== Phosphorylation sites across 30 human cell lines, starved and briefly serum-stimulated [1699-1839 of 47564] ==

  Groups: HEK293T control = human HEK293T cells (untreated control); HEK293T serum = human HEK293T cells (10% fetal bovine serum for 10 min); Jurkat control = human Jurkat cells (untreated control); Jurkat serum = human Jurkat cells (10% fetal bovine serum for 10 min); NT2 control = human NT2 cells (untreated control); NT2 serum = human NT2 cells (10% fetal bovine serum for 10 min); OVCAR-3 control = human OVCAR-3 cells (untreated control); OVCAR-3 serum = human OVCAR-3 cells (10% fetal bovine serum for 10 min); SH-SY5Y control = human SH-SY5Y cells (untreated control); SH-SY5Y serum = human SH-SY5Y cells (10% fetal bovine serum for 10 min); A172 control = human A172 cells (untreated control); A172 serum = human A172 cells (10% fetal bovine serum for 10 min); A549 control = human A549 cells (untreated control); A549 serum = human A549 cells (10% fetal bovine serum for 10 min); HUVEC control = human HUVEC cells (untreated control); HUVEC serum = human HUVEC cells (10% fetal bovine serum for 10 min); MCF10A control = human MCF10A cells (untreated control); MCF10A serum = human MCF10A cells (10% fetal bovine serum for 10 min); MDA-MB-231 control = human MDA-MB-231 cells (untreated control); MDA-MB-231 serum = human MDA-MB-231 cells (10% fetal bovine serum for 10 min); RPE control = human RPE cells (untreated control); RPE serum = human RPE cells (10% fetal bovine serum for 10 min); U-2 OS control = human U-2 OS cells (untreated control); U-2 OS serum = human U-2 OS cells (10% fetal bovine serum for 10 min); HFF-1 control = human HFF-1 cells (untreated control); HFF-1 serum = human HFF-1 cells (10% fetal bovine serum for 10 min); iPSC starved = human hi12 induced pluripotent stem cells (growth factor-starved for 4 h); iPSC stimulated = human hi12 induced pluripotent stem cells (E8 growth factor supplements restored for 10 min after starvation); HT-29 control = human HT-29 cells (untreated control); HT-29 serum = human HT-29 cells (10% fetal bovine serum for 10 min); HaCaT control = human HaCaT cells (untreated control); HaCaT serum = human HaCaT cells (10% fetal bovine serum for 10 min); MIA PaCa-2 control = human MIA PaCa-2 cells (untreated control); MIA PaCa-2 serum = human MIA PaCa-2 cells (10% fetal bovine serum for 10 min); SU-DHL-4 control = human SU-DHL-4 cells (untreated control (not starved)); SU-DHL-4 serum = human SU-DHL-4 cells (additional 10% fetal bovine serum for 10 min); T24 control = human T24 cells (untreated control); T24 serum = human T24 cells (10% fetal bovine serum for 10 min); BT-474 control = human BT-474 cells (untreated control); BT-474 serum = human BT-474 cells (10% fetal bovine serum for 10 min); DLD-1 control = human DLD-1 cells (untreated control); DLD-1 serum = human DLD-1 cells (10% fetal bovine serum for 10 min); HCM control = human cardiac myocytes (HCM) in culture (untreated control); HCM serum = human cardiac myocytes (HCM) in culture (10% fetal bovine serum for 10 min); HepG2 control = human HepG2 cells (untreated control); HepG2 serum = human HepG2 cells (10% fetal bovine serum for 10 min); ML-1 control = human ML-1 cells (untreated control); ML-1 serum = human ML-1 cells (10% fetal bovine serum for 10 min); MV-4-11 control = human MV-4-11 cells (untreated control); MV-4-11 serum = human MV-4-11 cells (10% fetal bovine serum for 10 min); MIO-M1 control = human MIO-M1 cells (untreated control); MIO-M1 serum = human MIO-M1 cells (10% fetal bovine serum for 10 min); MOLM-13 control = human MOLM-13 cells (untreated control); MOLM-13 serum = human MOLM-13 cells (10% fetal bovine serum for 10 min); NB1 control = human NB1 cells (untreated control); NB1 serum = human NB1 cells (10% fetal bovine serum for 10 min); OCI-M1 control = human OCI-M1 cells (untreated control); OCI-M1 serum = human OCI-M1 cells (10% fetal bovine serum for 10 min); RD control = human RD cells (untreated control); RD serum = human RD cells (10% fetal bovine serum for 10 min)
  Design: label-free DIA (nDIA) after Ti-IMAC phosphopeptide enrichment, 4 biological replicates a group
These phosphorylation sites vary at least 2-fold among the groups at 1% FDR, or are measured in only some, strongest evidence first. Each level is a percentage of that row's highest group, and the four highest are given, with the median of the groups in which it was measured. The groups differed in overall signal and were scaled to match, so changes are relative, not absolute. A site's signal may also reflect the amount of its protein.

  SLC20A2 S385 [Q08357]	OVCAR-3 control (100), OVCAR-3 serum (77), RD control (72), RD serum (58), median of 52 (9)
  STIM1 S567 [Q13586]	MIO-M1 serum (100), ML-1 serum (71), HCM control (62), OVCAR-3 serum (51), median of 32 (8)
  STXBP5 S1058 [Q5T5C0]	HCM serum (100), OCI-M1 serum (46), HFF-1 serum (46), HCM control (39), median of 40 (3)
  KDM2A T713 [Q9Y2K7]	Jurkat serum (100), Jurkat control (77), U-2 OS serum (68), RPE serum (57), median of 56 (15)
  PRR5 S282 [P85299]	HFF-1 control (100), HepG2 serum (95), HepG2 control (81), HFF-1 serum (75), median of 52 (22)
  IRS2 S1203 [Q9Y4H2]	ML-1 serum (100), NB1 serum (82), HT-29 serum (73), RPE serum (72), median of 52 (13)
  OTUD5 S452 [Q96G74]	HEK293T control (100), HEK293T serum (99), NT2 serum (76), NT2 control (74), median of 60 (25)
  FRK Y46 [P42685]	HaCaT serum (100), HaCaT control (90), MCF10A control (71), MCF10A serum (69), median of 28 (18)
  ARHGEF5 S1126 [Q12774]	MCF10A control (100), MCF10A serum (66), HT-29 control (66), HT-29 serum (63), median of 36 (14)
  AHNAK2 S842 and/or S1007 and/or S1337 [Q8IVF2]	HCM control (100), HCM serum (87), HFF-1 control (76), HaCaT control (71), median of 46 (6)
  VIM T436 [P08670]	HCM serum (100), MIO-M1 serum (81), HFF-1 serum (78), MIO-M1 control (70), median of 30 (14)
  KIF21A S1212 [Q7Z4S6]	SH-SY5Y control (100), SH-SY5Y serum (79), NB1 control (74), NB1 serum (65), median of 56 (15)
  SRRM2 S783 [Q9UQ35]	HaCaT control (100), SU-DHL-4 control (92), SU-DHL-4 serum (71), HepG2 control (61), median of 60 (21)
  CTNND1 S346 [O60716]	HUVEC serum (100), HaCaT serum (76), HUVEC control (69), HaCaT control (63), median of 56 (19)
  SNTB2 S129 [Q13425]	MIO-M1 serum (100), HFF-1 serum (79), RPE serum (35), HCM serum (28), median of 42 (4)
  PSMA1 S14 [P25786]	A172 serum (100), A172 control (85), ML-1 control (69), ML-1 serum (66), median of 60 (12)
  RIF1 S1403 [Q5UIP0]	HEK293T serum (100), A549 serum (81), A172 serum (75), HaCaT serum (69), median of 60 (18)
  DENND5B S822 [Q6ZUT9]	NB1 control (100), NB1 serum (91), NT2 control (85), NT2 serum (69), median of 44 (18)
  DAB2IP S978 [Q5VWQ8]	HaCaT control (100), HaCaT serum (59), HT-29 serum (29), SH-SY5Y control (24), median of 52 (4)
  SLCO4A1 S40 [Q96BD0]	T24 control (100), T24 serum (96), MIA PaCa-2 control (62), MIA PaCa-2 serum (62), median of 50 (8)
  PDCD4 S313 [Q53EL6]	MCF10A serum (100), MCF10A control (57), ML-1 serum (55), HaCaT serum (49), median of 50 (6)
  AUTS2 S1233 [Q8WXX7]	SH-SY5Y control (100), SH-SY5Y serum (88), iPSC starved (84), iPSC stimulated (82), median of 38 (24)
  TMCC2 S438 [O75069]	OVCAR-3 control (100), OVCAR-3 serum (92), HaCaT control (45), RPE control (42), median of 56 (10)
  PPP6R3 S579 [Q5H9R7]	OCI-M1 control (100), OCI-M1 serum (99), iPSC stimulated (42), MIA PaCa-2 serum (40), median of 56 (9)
  DOCK7 S190 [Q96N67]	HepG2 serum (100), MIO-M1 serum (69), HFF-1 serum (68), RD serum (57), median of 50 (14)
  TXLNG S105 [Q9NUQ3]	MCF10A serum (100), NT2 serum (30), ML-1 serum (23), OVCAR-3 serum (20), median of 58 (6)
  AKAP12 S627 [Q02952]	T24 serum (100), OVCAR-3 control (69), OVCAR-3 serum (37), T24 control (31), median of 24 (<1)
  TOP2B S1550 [Q02880]	OVCAR-3 serum (100), T24 serum (78), SU-DHL-4 serum (67), MV-4-11 control (66), median of 60 (15)
  KDM6A S829 [O15550]	HEK293T control (100), HEK293T serum (77), NT2 control (76), OCI-M1 control (54), median of 56 (25)
  FMNL1 S624 [O95466]	SU-DHL-4 control (100), SU-DHL-4 serum (87), Jurkat control (71), MDA-MB-231 serum (40), median of 32 (2)
  PRKD1 S249 [Q15139]	HFF-1 serum (100), HFF-1 control (57), RPE serum (56), MIO-M1 serum (50), median of 40 (10)
  SLC27A2 T577 [O14975]	HepG2 serum (100), HepG2 control (72), HaCaT serum (19), MOLM-13 serum (17), median of 20 (4)
  MVB12A S170 [Q96EY5]	HEK293T control (100), HT-29 control (96), HCM control (84), HCM serum (76), median of 58 (22)
  DCP1A S226 [Q9NPI6]	HCM serum (100), HepG2 serum (92), RD serum (60), HepG2 control (59), median of 60 (20)
  TNKS1BP1 S1652 [Q9C0C2]	HaCaT control (100), BT-474 serum (84), HaCaT serum (77), HT-29 control (75), median of 58 (34)
  ZFHX4 S2349 [Q86UP3]	MIO-M1 serum (100), MIO-M1 control (95), HEK293T serum (77), T24 control (69), median of 26 (16)
  HCFC1 S2020 [P51610]	iPSC starved (100), iPSC stimulated (83), NT2 control (83), Jurkat control (79), median of 58 (46)
  PRRT4 S533 [C9JH25]	SH-SY5Y control (100), SH-SY5Y serum (87), HEK293T control (20), HEK293T serum (17), median of 26 (<1)
  AEBP2 S141 [Q6ZN18]	NT2 control (100), Jurkat control (81), T24 control (44), T24 serum (39), median of 60 (8)
  MYCBP2 S3519 [O75592]	SU-DHL-4 control (100), SU-DHL-4 serum (60), HaCaT control (28), SH-SY5Y serum (22), median of 56 (3)
  FAM83B S664 [Q5T0W9]	MCF10A control (100), HaCaT control (99), MCF10A serum (86), HaCaT serum (85), median of 30 (6)
  C1orf21 S95 [Q9H246]	RPE serum (100), NB1 serum (88), MCF10A control (74), NB1 control (72), median of 50 (23)
  WWC1 S1090 [Q8IX03]	iPSC stimulated (100), iPSC starved (81), NT2 serum (76), NT2 control (63), median of 20 (16)
  HIC2 S197 [Q96JB3]	NT2 serum (100), NT2 control (71), HepG2 control (70), HepG2 serum (69), median of 36 (11)
  GMIP T660 [Q9P107]	OCI-M1 serum (100), OCI-M1 control (69), MV-4-11 serum (66), MV-4-11 control (57), median of 52 (2)
  MME S6 [P08473]	A172 control (100), MIO-M1 control (89), A172 serum (82), HFF-1 control (76), median of 34 (10)
  SLC12A2 S77 [P55011]	OVCAR-3 control (100), OVCAR-3 serum (65), DLD-1 serum (57), A549 serum (47), median of 42 (8)
  SVIL S968 [O95425]	RPE serum (100), HaCaT serum (76), HCM serum (69), HaCaT control (41), median of 50 (8)
  LMOD1 S555 [P29536]	HFF-1 control (100), RPE control (32), HCM control (21), HFF-1 serum (21), median of 24 (<1)
  SCRIB S1348 [Q14160]	MCF10A serum (100), A549 control (92), A549 serum (91), MCF10A control (78), median of 60 (42)
  NHSL3 S545 [Q9P206]	HaCaT control (100), HT-29 control (99), HT-29 serum (88), MCF10A control (61), median of 58 (22)
  WIPF3 S149 [A6NGB9]	NT2 control (100), NT2 serum (92), SH-SY5Y serum (47), SH-SY5Y control (40), median of 26 (4)
  EPS8 T629 [Q12929]	HCM serum (100), ML-1 serum (73), DLD-1 serum (63), RPE serum (33), median of 36 (4)
  NES S1445 [P48681]	RD control (100), RD serum (96), A172 serum (50), HUVEC control (43), median of 28 (24)
  PPP1R9A S160 [Q9ULJ8]	SH-SY5Y serum (100), SH-SY5Y control (99), NT2 serum (34), iPSC starved (33), median of 38 (13)
  MTSS2 T391 [Q765P7]	HFF-1 control (100), MIO-M1 control (75), A172 control (69), HFF-1 serum (68), median of 58 (7)
  PSIP1 S177 [O75475]	iPSC stimulated (100), iPSC starved (99), NT2 serum (66), NT2 control (62), median of 60 (4)
  AHNAK S1068 [Q09666]	HaCaT serum (100), MDA-MB-231 serum (92), MIO-M1 serum (88), ML-1 serum (80), median of 60 (11)
  NUMA1 S1887 [Q14980]	T24 control (100), T24 serum (98), HaCaT control (80), HaCaT serum (75), median of 58 (4)
  PALM2AKAP2 S624 [Q9Y2D5]	HCM serum (100), HCM control (87), HFF-1 control (84), HFF-1 serum (84), median of 56 (13)
  EPS8L1 S182 [Q8TE68]	HT-29 control (100), HT-29 serum (95), BT-474 serum (30), BT-474 control (29), median of 40 (1)
  MAP4 S99 [P27816]	RPE serum (100), HUVEC serum (74), HUVEC control (52), A172 serum (51), median of 54 (13)
  DUSP16 S627 [Q9BY84]	iPSC starved (100), iPSC stimulated (92), DLD-1 control (44), DLD-1 serum (36), median of 38 (9)
  SEC16A S1389 [O15027]	A172 serum (100), A172 control (71), MIA PaCa-2 serum (40), DLD-1 control (34), median of 42 (10)
  TTF2 S883 [Q9UNY4]	Jurkat control (100), Jurkat serum (97), MOLM-13 serum (93), HEK293T control (92), median of 60 (28)
  PCNT S2192 [O95613]	OCI-M1 serum (100), OCI-M1 control (86), MIO-M1 serum (78), MV-4-11 serum (77), median of 50 (26)
  HMGCS1 S4 [Q01581]	Jurkat control (100), Jurkat serum (97), OCI-M1 control (57), iPSC starved (49), median of 56 (7)
  CAMSAP3 S780 [Q9P1Y5]	HT-29 control (100), HT-29 serum (82), HepG2 control (63), HepG2 serum (59), median of 36 (18)
  DAB2IP T799 [Q5VWQ8]	HepG2 serum (100), HepG2 control (92), NB1 control (74), ML-1 control (46), median of 38 (8)
  GIPC1 S222 [O14908]	ML-1 control (100), HCM control (96), HFF-1 control (77), HFF-1 serum (55), median of 54 (15)
  SPIRE1 S387 [Q08AE8]	HCM control (100), HCM serum (78), MIO-M1 control (63), HUVEC control (62), median of 50 (20)
  DHCR7 S14 [Q9UBM7]	HT-29 serum (100), HT-29 control (69), HaCaT serum (37), NT2 control (30), median of 60 (2)
  MAP7D1 S86 [Q3KQU3]	Jurkat control (100), NT2 control (100), HaCaT control (89), T24 serum (84), median of 56 (9)
  LRBA S1787 [P50851]	HT-29 serum (100), HT-29 control (75), BT-474 serum (73), BT-474 control (65), median of 42 (6)
  TBX3 S707 [O15119]	HFF-1 control (100), NB1 control (95), NB1 serum (93), HFF-1 serum (89), median of 40 (22)
  TMCC3 S46 [Q9ULS5]	OVCAR-3 control (100), OVCAR-3 serum (97), HaCaT control (29), RPE control (24), median of 30 (4)
  ZMYM3 S774 [Q14202]	NT2 control (100), NT2 serum (99), HEK293T serum (21), U-2 OS control (20), median of 46 (8)
  PHACTR2 S560 [O75167]	RPE serum (100), HFF-1 serum (80), HCM serum (74), HUVEC serum (71), median of 56 (12)
  PDE5A S86 [O76074]	HCM control (100), ML-1 control (57), MIO-M1 control (54), MIO-M1 serum (50), median of 42 (9)
  AMOTL2 S50 [Q9Y2J4]	HFF-1 control (100), HFF-1 serum (61), HT-29 serum (51), HT-29 control (51), median of 48 (21)
  DHX29 S27 [Q7Z478]	MIA PaCa-2 serum (100), T24 serum (92), MIA PaCa-2 control (83), T24 control (76), median of 42 (7)
  LMNA S652 [P02545]	HFF-1 serum (100), HCM serum (73), MIO-M1 serum (45), HFF-1 control (44), median of 50 (7)
  DOCK5 S1656 [Q9H7D0]	MCF10A control (100), MCF10A serum (85), HFF-1 serum (42), NB1 serum (36), median of 46 (11)
  HIRIP3 S87 [Q9BW71]	Jurkat control (100), SU-DHL-4 serum (39), T24 serum (38), SU-DHL-4 control (35), median of 52 (2)
  LRCH4 S380 [O75427]	MOLM-13 control (100), MOLM-13 serum (98), OCI-M1 serum (90), OCI-M1 control (60), median of 58 (5)
  SASH1 S1051 [O94885]	HCM serum (100), HCM control (99), HFF-1 control (91), HUVEC control (86), median of 52 (11)
  PRDX6 T177 [P30041]	NB1 control (100), NB1 serum (99), HFF-1 serum (96), MIO-M1 serum (77), median of 48 (5)
  EHBP1 T694 [Q8NDI1]	HFF-1 control (100), HFF-1 serum (93), HepG2 control (76), HepG2 serum (71), median of 54 (18)
  PALM2AKAP2 S979 [Q9Y2D5]	HCM serum (100), HFF-1 serum (90), RPE serum (45), MDA-MB-231 serum (44), median of 58 (9)
  AHNAK S4850 [Q09666]	HFF-1 serum (100), MDA-MB-231 serum (76), MIO-M1 serum (73), HFF-1 control (67), median of 54 (8)
  TP53BP2 S480 [Q13625]	HEK293T control (100), NT2 control (78), SH-SY5Y control (74), HaCaT control (67), median of 46 (3)
  SATB2 S39 [Q9UPW6]	DLD-1 control (100), OCI-M1 serum (96), OCI-M1 control (89), DLD-1 serum (82), median of 36 (7)
  PPP6R1 S726 [Q9UPN7]	MV-4-11 serum (100), MV-4-11 control (84), MOLM-13 control (76), MOLM-13 serum (72), median of 42 (17)
  PROSER2 S212 [Q86WR7]	MDA-MB-231 serum (100), DLD-1 serum (95), MCF10A serum (92), MDA-MB-231 control (77), median of 48 (18)
  MOB1B T35 [Q7L9L4]	HFF-1 serum (100), HFF-1 control (58), HUVEC serum (45), HUVEC control (41), median of 60 (17)
  BCL2L12 T33 [Q9HB09]	T24 serum (100), A172 serum (92), A172 control (92), SU-DHL-4 serum (91), median of 50 (36)
  LSR S646 [Q86X29]	DLD-1 control (100), iPSC starved (81), HT-29 control (72), DLD-1 serum (71), median of 38 (25)
  OCLN S313 [Q16625]	DLD-1 control (100), DLD-1 serum (75), iPSC starved (73), iPSC stimulated (71), median of 22 (8)
  ITSN2 S884 [Q9NZM3]	A172 control (100), HUVEC control (100), HFF-1 control (88), A549 control (87), median of 60 (19)
  PHF14 S530 [O94880]	HT-29 control (100), HT-29 serum (99), Jurkat control (97), HaCaT control (85), median of 56 (4)
  RASL11A S217 [Q6T310]	HFF-1 control (100), SU-DHL-4 serum (43), HT-29 serum (37), HT-29 control (35), median of 40 (6)
  ANK1 S856 [P16157]	HFF-1 control (100), HFF-1 serum (75), OCI-M1 serum (73), OCI-M1 control (71), median of 40 (8)
  TINF2 S330 [Q9BSI4]	Jurkat control (100), Jurkat serum (93), U-2 OS control (36), SU-DHL-4 control (36), median of 48 (7)
  SAPCD2 S157 [Q86UD0]	OVCAR-3 control (100), OVCAR-3 serum (95), RD control (54), OCI-M1 control (39), median of 34 (5)
  MLPH S337 [Q9BV36]	A549 serum (100), RPE serum (70), MDA-MB-231 serum (63), MIO-M1 serum (52), median of 30 (14)
  ZDHHC8 S453 [Q9ULC8]	HCM serum (100), HFF-1 serum (81), RPE serum (69), ML-1 serum (59), median of 36 (2)
  NES S548 [P48681]	RD control (100), RD serum (100), A172 serum (95), A172 control (91), median of 40 (22)
  PRR14 T266 [Q9BWN1]	BT-474 control (100), BT-474 serum (91), HEK293T serum (72), HEK293T control (49), median of 54 (4)
  STK32C S18 [Q86UX6]	MIA PaCa-2 control (100), A549 control (100), NB1 control (94), A549 serum (84), median of 56 (19)
  MCF2L S975 [O15068]	HepG2 control (100), HepG2 serum (99), HT-29 serum (98), HT-29 control (92), median of 32 (17)
  SAP130 S831 [Q9H0E3]	iPSC starved (100), iPSC stimulated (96), SU-DHL-4 control (95), SU-DHL-4 serum (76), median of 58 (22)
  PARP4 S1236 [Q9UKK3]	ML-1 control (100), ML-1 serum (85), A172 serum (55), A172 control (53), median of 56 (12)
  AHNAK S5369 [Q09666]	HFF-1 serum (100), HFF-1 control (46), MCF10A serum (15), DLD-1 serum (10), median of 36 (5)
  LRRC1 T480 [Q9BTT6]	OVCAR-3 control (100), HaCaT control (64), HaCaT serum (46), OVCAR-3 serum (46), median of 30 (15)
  AHNAK S3426 [Q09666]	HFF-1 serum (100), A172 serum (94), T24 serum (62), OVCAR-3 serum (52), median of 58 (10)
  FGD6 S515 [Q6ZV73]	SU-DHL-4 control (100), SU-DHL-4 serum (93), HaCaT control (63), HaCaT serum (61), median of 24 (5)
  GARNL3 S432 [Q5VVW2]	NB1 control (100), NB1 serum (69), BT-474 control (43), BT-474 serum (33), median of 24 (2)
  AHNAK T4100 [Q09666]	HUVEC serum (100), A172 serum (77), HFF-1 serum (69), A172 control (39), median of 56 (4)
  ZNF654 T256 [Q8IZM8]	HEK293T serum (100), MOLM-13 serum (81), HEK293T control (78), Jurkat serum (76), median of 24 (26)
  PRKG2 S431 [Q13237]	HFF-1 serum (100), HFF-1 control (35), HCM serum (15), HEK293T control (14), median of 16 (3)
  BCL9 S907 [O00512]	RD control (100), RD serum (90), NT2 control (43), NB1 serum (30), median of 40 (6)
  JPT2 S132 [Q9H910]	T24 serum (100), T24 control (56), OVCAR-3 control (55), U-2 OS serum (38), median of 56 (5)
  AHNAK S2252 [Q09666]	HFF-1 serum (100), HFF-1 control (77), MIO-M1 serum (52), OVCAR-3 control (34), median of 22 (2)
  PLEKHO2 S390 [Q8TD55]	HCM control (100), HFF-1 control (94), HUVEC control (78), RD control (49), median of 46 (13)
  PLEKHA7 S631 [Q6IQ23]	HT-29 control (100), A549 serum (93), A549 control (89), HT-29 serum (87), median of 36 (25)
  EPS15 S563 [P42566]	RPE serum (100), SU-DHL-4 serum (96), RPE control (93), MIA PaCa-2 serum (86), median of 54 (32)
  FAM83H S903 [Q6ZRV2]	HaCaT control (100), HaCaT serum (98), BT-474 control (40), BT-474 serum (38), median of 52 (7)
  CLTC T235 [Q00610]	A172 control (100), A172 serum (84), NB1 serum (22), NB1 control (18), median of 32 (3)
  LRBA S1605 [P50851]	MCF10A control (100), MCF10A serum (91), RPE serum (45), RPE control (44), median of 54 (10)
  LIMD1 T69 [Q9UGP4]	HUVEC serum (100), MCF10A serum (89), MCF10A control (85), HUVEC control (82), median of 42 (8)
  ZNF101 S152 [Q8IZC7]	NT2 control (100), iPSC starved (100), iPSC stimulated (91), NT2 serum (82), median of 32 (10)
  HID1 S653 [Q8IV36]	BT-474 serum (100), BT-474 control (91), OVCAR-3 control (31), OVCAR-3 serum (30), median of 40 (5)
  ZBTB11 S1050 [O95625]	Jurkat control (100), HaCaT control (59), HEK293T control (56), HaCaT serum (55), median of 56 (5)
  ACAP2 S384 [Q15057]	SU-DHL-4 control (100), SU-DHL-4 serum (95), OVCAR-3 control (60), MIA PaCa-2 serum (39), median of 24 (16)
  NAB2 S159 [Q15742]	NB1 serum (100), ML-1 serum (78), ML-1 control (76), NB1 control (67), median of 58 (9)
  RHOG T180 [P84095]	OCI-M1 control (100), OCI-M1 serum (98), Jurkat control (22), MOLM-13 serum (18), median of 38 (5)
  BRCA1 S1336 [P38398]	SU-DHL-4 serum (100), SU-DHL-4 control (84), Jurkat control (56), SH-SY5Y control (43), median of 42 (7)
  IRS2 S973 [Q9Y4H2]	ML-1 control (100), HT-29 control (78), ML-1 serum (69), HFF-1 control (63), median of 50 (17)
  BPTF S1251 [Q12830]	Jurkat serum (100), SU-DHL-4 serum (80), iPSC stimulated (75), Jurkat control (69), median of 60 (13)
  ABCF1 S595 [Q8NE71]	Jurkat control (100), SU-DHL-4 serum (76), OVCAR-3 serum (71), OVCAR-3 control (50), median of 34 (14)
  TP53BP1 T1056 [Q12888]	HT-29 serum (100), T24 serum (81), HaCaT serum (72), HT-29 control (67), median of 56 (11)